== Colon polar metabolites in wild-type and Acod1-knockout mice across two colitis models (HILIC positive mode) ==

Wild-type and Acod1-deficient C57BL/6 mice were left untreated, infected orally with Citrobacter rodentium and examined after 14 days, or given 4% dextran sulfate sodium (DSS) in drinking water for 5 days followed by 5 days of plain water. Colon pieces were then analysed with a targeted panel of polar metabolites. C. rodentium is an attaching-and-effacing pathogen that causes infectious colitis, while DSS damages the epithelium and causes chemical colitis. ACOD1 makes the anti-inflammatory metabolite itaconate.

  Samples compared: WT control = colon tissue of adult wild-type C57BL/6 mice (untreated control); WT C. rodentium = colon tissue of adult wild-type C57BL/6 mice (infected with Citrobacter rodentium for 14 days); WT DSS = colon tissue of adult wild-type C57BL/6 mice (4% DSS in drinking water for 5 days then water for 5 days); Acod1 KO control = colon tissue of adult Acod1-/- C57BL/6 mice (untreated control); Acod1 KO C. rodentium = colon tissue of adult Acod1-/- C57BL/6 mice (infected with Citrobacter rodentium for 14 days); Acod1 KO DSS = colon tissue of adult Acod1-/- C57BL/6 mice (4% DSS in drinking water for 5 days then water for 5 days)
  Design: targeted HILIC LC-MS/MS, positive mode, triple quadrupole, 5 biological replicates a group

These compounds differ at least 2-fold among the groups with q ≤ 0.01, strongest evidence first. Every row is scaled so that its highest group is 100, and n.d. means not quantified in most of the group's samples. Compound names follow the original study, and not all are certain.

molecule,WT control,WT C. rodentium,WT DSS,Acod1 KO control,Acod1 KO C. rodentium,Acod1 KO DSS
Inosine,21,25,63,100,5,25
Cytidine,45,66,97,39,95,100
Tryptophan,49,54,81,47,32,100
Trimethylamine N-oxide,77,58,63,100,31,26
Citrulline,43,87,69,37,100,66
Aminoadipic acid,54,86,94,29,100,68
Methionine,47,43,62,40,37,100

Inosine is highest in untreated knockout colon, at roughly five times the wild-type control level, and falls sharply in infected knockout colon. This fits the finding that purine metabolism was the pathway most markedly affected during colitis. Citrulline and aminoadipic acid rise with C. rodentium infection in both genotypes, whereas tryptophan, methionine and cytidine peak in DSS-treated knockout colon.